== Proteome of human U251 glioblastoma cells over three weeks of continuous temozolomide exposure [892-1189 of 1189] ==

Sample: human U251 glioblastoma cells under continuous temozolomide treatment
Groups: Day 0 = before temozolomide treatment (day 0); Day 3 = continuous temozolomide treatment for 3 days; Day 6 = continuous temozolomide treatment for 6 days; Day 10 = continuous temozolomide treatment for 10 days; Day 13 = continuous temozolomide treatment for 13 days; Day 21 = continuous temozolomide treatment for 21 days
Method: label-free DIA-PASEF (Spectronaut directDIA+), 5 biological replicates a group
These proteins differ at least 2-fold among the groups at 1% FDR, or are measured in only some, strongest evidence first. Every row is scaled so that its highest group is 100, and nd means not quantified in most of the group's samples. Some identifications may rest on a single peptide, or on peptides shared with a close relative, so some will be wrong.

gene name	Day 0	Day 3	Day 6	Day 10	Day 13	Day 21
FBXW11	89	39	42	67	79	100
MOB3A	100	71	47	38	68	92
TTC39B	100	77	39	58	67	64
MFSD14B	42	82	100	100	70	62
THEM4	44	64	100	82	52	45
CDK13	62	62	100	80	62	48
DGCR8	75	55	44	54	65	100
ATG12	91	97	38	64	87	100
SLC20A2	54	67	100	100	71	48
MRPS24	48	71	100	67	57	52
TINAGL1	100	61	50	54	55	93
ATP6V0C	49	57	75	100	65	53
ELOVL1	100	44	54	61	78	100
UQCC1	49	86	100	95	75	47
MRPS17	54	64	100	73	56	40
HCCS	78	81	33	75	83	100
GCNT1	74	75	100	58	49	47
ANGEL1	63	58	88	100	99	48
CMC4	61	100	34	75	97	83
PBLD	72	66	100	76	83	39
ATP5F1E/ATP5F1EP2	96	76	46	83	100	97
KRT8	52	63	36	37	54	100
C1orf52	47	74	100	90	62	59
RIPOR2	63	40	40	37	66	100
CCS	96	72	42	73	100	77
CDC45	90	71	44	67	66	100
MEX3A	53	100	97	80	65	45
MAD2L1	81	72	43	71	83	100
TRAPPC5	81	78	35	45	72	100
PJA1	71	71	100	99	79	31
CPVL	78	89	73	90	100	47
CYTH3	100	87	35	62	96	100
LRR1	59	60	42	54	54	100
RXRB	86	69	35	40	79	100
PDGFRA	100	69	47	52	84	35
COG8	97	82	49	60	100	95
INAFM1	100	91	60	88	54	35
HIKESHI	46	74	100	64	52	34
SLF2	49	67	100	64	42	53
POLR3C	55	59	49	53	59	100
RMDN2	44	64	100	90	74	38
ZBTB7B	63	79	100	71	54	43
POLR3F	70	46	48	50	66	100
PDLIM7	56	100	72	45	61	99
HYAL2	46	53	61	73	88	100
CYBRD1	56	61	100	64	68	42
GDAP1	45	50	100	86	74	66
GFRA1	71	50	60	42	43	100
CADM1	100	100	51	44	88	72
RPL36AL	77	100	95	87	80	44
CAV2	37	50	76	100	47	32
SALL1	100	46	49	49	59	43
FAM168A	80	100	64	36	65	68
BBS2	98	84	53	65	100	49
CENPI	88	58	57	45	69	100
HMGB2	71	74	100	86	67	49
MMTAG2	83	100	63	49	52	97
NOCT	61	48	53	65	58	100
RNF170	37	98	100	89	69	64
SNAPC1	59	59	60	42	45	100
ABHD4	75	97	93	100	97	45
DCUN1D1	100	72	42	50	93	99
SLC25A17	37	72	100	61	52	44
ST6GALNAC4	80	64	100	89	79	47
MDFIC	61	80	100	80	65	47
CRIP2	86	100	38	56	79	52
AKR1A1	83	100	48	72	100	65
PPM1H	48	67	72	97	100	70
GABARAPL2	64	49	64	79	60	100
EPG5	51	50	100	88	66	47
DACH1	100	94	73	68	70	46
BRSK2	44	84	100	77	69	52
AADAT	98	100	34	69	nd	57
COMMD4	84	70	34	39	62	100
CDC23	83	81	44	71	77	100
JMJD4	64	35	43	46	80	100
CES2	48	63	100	89	71	40
ASNSD1	58	42	nd	68	69	100
COX18	100	64	49	61	83	93
NTHL1	100	52	44	73	81	53
KCTD3	100	55	50	76	75	93
SP3	94	100	84	49	60	90
SLC5A3	100	56	36	74	69	85
ZBTB11	81	62	44	48	75	100
F2R	100	41	nd	38	33	71
CRIPT	80	66	38	78	70	100
SIVA1	52	44	40	49	49	100
TTC7B	39	60	100	68	47	41
TRAPPC6B	83	67	44	60	86	100
RBMS1	90	93	40	86	89	100
ADGRL3	100	84	70	67	96	48
AKR1B1	83	86	50	100	100	99
IER3IP1	75	40	36	45	78	100
CWC27	74	64	49	56	77	100
GATD1	100	76	48	59	78	82
CUL9	67	100	86	79	83	49
CENPM	76	69	46	61	49	100
TK1	35	100	35	56	43	60
SEMA4D	100	68	38	56	52	nd
STARD4	56	35	100	53	39	67
NUDCD1	76	63	49	72	76	100
GMFB	97	81	47	68	100	97
RPS6KA5	98	54	39	39	84	100
ACVR1	60	59	43	53	61	100
GRIP1	89	100	49	62	77	83
RAB43	89	79	40	48	55	100
DAD1	96	51	38	38	82	100
FGFR1	100	57	nd	38	65	73
PITPNM1	61	84	100	87	85	44
RAD51C	62	71	64	46	62	100
ZWILCH	100	86	43	82	75	97
SCNM1	nd	81	100	57	42	57
APCDD1	97	41	nd	52	100	45
CHTF8	57	100	78	69	46	54
ABITRAM	100	68	39	48	66	77
UBOX5	44	60	93	100	52	52
FER	82	62	50	58	100	82
SLFN5	39	100	34	55	95	50
KIAA0930	94	72	50	51	94	100
CARD6	43	64	82	100	76	39
TRMT10A	39	58	100	58	56	39
HSP90AA5P	90	40	37	52	75	100
DOCK4	69	66	100	98	70	48
COLGALT2	75	100	87	95	100	50
ATG16L1	80	69	48	67	73	100
U2AF1	95	97	40	73	89	100
FHIP2A	49	39	100	71	58	39
TOMM7	41	49	100	52	49	35
BAD	49	76	100	80	67	63
SLC25A46	nd	49	100	95	74	43
YIF1A	90	55	44	67	100	96
MT-ND3	90	100	98	94	99	37
PLEKHF2	85	63	47	68	82	100
CHN1	49	61	100	57	39	46
BCLAF3	50	61	100	91	59	47
NDUFC2	62	69	100	71	55	47
EAF2/EAF1	37	nd	89	100	63	nd
SOX13	100	59	53	42	47	71
FANCG	54	81	100	72	54	44
ZFAND1	75	70	37	76	90	100
GNA14	37	57	100	92	41	47
C17orf75	95	85	46	64	81	100
SMAP	59	81	100	56	58	47
TFE3	56	63	100	92	61	43
MIEF1	88	78	47	46	64	100
PDLIM2	74	81	42	55	62	100
SLC35G2	39	71	100	67	61	50
CEP20	36	99	100	81	47	43
TBP	72	78	39	51	59	100
FAM161A	67	88	100	99	50	49
EHD2	48	83	100	73	58	71
MFSD10	100	90	41	43	75	69
AMMECR1	96	71	47	64	65	100
IFITM3	50	42	81	100	92	50
NLRC3	57	67	100	76	69	47
POLR2I	100	90	48	73	80	99
TCP11L1	99	87	39	76	96	100
SEC13	79	80	45	64	100	84
ACBD6	63	90	44	68	62	100
POLR3G	72	55	49	54	55	100
PRNP	85	80	39	73	84	100
HDAC10	75	81	100	98	78	43
GAS6	85	49	58	69	67	100
KDM4C	100	62	49	65	71	85
PHF5A	86	78	39	63	72	100
FAM107B	57	100	92	59	49	73
EHF	100	80	48	62	64	50
GM2A	73	62	38	65	100	60
HERPUD1	67	75	100	45	54	45
TRPM7	47	61	100	73	61	44
NAT1	89	69	43	64	95	100
PDZD11	70	82	45	50	60	100
HIRIP3	98	79	49	68	76	100
CHM	94	70	49	61	68	100
SMOX	50	44	100	78	47	51
TMEM106B	100	57	49	58	80	66
STMN1	96	65	42	60	85	100
TBC1D8	71	76	100	74	56	49
PRMT7	100	72	46	63	79	94
MPHOSPH8	100	69	45	52	93	91
NDUFAF5	73	70	39	55	89	100
RNASET2	66	69	47	77	100	50
ZNRD2	81	75	50	83	77	100
LAMB3	49	48	57	67	51	100
ANO8	43	57	100	61	59	41
NPTN	66	73	40	100	89	90
GOLPH3	78	52	40	52	66	100
C4A/C4B	53	48	45	62	100	91
DHCR7	100	89	50	60	97	73
MCOLN1	72	61	44	100	86	94
SOX5	100	64	41	49	65	44
NCKAP5L	nd	97	100	96	62	46
CAMKMT	100	69	43	53	76	100
GPR107	62	68	100	94	77	45
CNNM2	68	73	95	100	67	49
NECAP1	82	59	49	65	63	100
CDC34	89	85	49	79	97	100
DEPTOR	81	56	43	52	100	57
RNF145	100	54	49	78	61	74
ADAM15	99	81	48	59	78	100
NDST1	68	54	40	64	71	100
TMOD1	41	100	43	nd	89	nd
CISD3	69	69	60	89	100	45
CNST	46	58	99	100	64	55
RGS19	46	64	100	84	63	53
SEPTIN10	100	60	49	45	65	68
GMIP	76	96	100	98	88	48
ZER1	87	78	69	64	100	48
PSMB3	87	80	46	64	94	100
HABP4	72	73	46	46	80	100
GET3	72	75	49	63	90	100
UNC5C	100	41	nd	40	59	74
PODXL2	74	70	nd	100	83	45
PPP1CB	75	65	48	50	64	100
SMAD2	83	72	43	81	100	93
ZNF865	89	100	42	73	74	74
PPP2R5A	95	67	47	81	81	100
FBXL4	81	74	46	90	100	81
PAFAH1B3	57	79	100	90	79	48
MEAF6	51	50	100	81	45	54
DPH5	93	60	47	65	71	100
DHRS3	61	100	67	53	72	44
TENT2	71	90	48	74	74	100
CCDC9B	47	66	91	100	79	73
TPPP	59	99	nd	92	100	43
NDUFB1	90	100	64	95	96	40
TMCO4	58	84	100	88	60	42
BNC2	48	73	100	71	65	77
RADX	46	47	71	75	70	100
RPGRIP1L	93	48	54	79	71	100
LIN9	90	46	nd	nd	69	100
SLC2A12	100	49	nd	63	76	67
TMEM109	51	56	100	83	48	46
AGPAT2	100	77	45	66	96	94
WIPI2	69	80	100	88	97	42
SLC25A20	93	68	45	100	95	96
SYNGR2	85	77	43	46	72	100
RFT1	86	84	46	63	77	100
MTFR1L	80	60	50	63	100	48
PDSS2	56	59	100	68	57	48
ADPGK	91	83	44	70	73	100
DTWD2	67	72	42	59	57	100
GPM6B	nd	100	46	79	nd	nd
PTP4A2	92	79	42	70	81	100
BEND3	65	70	100	70	45	58
ACTN2	44	55	100	74	63	51
PEX12	82	48	43	77	100	91
PYROXD1	72	57	51	48	48	100
ANXA13	79	56	44	78	75	100
ADCY3	99	100	53	45	68	98
RAB3B	53	98	80	82	100	44
CALCOCO1	49	73	90	100	71	71
ANAPC10	100	68	50	67	80	90
SEC61A2	100	80	49	59	60	96
BCAP29	90	90	43	50	98	100
HDAC5	64	100	84	68	85	47
TGS1	81	51	48	77	69	100
PYROXD2	100	93	63	91	93	49
TFCP2	53	74	100	65	51	48
AMD1	46	73	90	100	66	69
SMAP2	44	54	100	62	48	49
TBC1D14	46	46	46	nd	79	100
BTN3A3	49	84	100	72	75	50
MED6	74	69	48	72	88	100
PRPF38A	90	100	45	50	78	88
ANAPC16	88	47	47	58	69	100
TLE5	100	77	45	73	81	70
FKRP	46	82	97	100	72	68
MAPK12	88	81	68	51	100	49
CCNDBP1	69	49	51	60	59	100
EMC9	83	45	nd	46	73	100
TEFM	72	62	45	58	81	100
LRRC59	54	49	54	49	54	100
SDF2L1	61	62	84	100	63	49
S100A11	51	53	100	78	56	50
MOCS2	76	68	48	82	100	98
PEX26	94	92	48	74	100	73
CDC42EP1	93	100	84	49	70	89
SERPINB6	56	87	100	49	63	50
GLI3	100	91	54	46	60	76
SDHD	80	97	83	94	100	50
RECK	100	83	49	67	88	nd
ALG8	87	56	49	94	92	100
FOXO6	59	88	52	100	76	48
PLEKHA4	nd	100	49	47	50	nd
TPRN	77	85	68	47	64	100
LYPD1	66	77	78	48	61	100
BLOC1S2	49	79	100	61	64	65
ING1	100	97	49	65	89	79
NDFIP2	48	66	100	99	49	70
DDX31	86	57	48	55	71	100
LAGE3	59	82	78	100	72	50
ARL14EP	100	87	49	50	88	78
GPBP1L1	100	48	82	85	96	66
ADO	83	98	50	72	100	77
FBXO45	80	74	49	76	86	100
PLPPR4	nd	64	57	67	nd	100
GSTCD	77	67	nd	57	55	100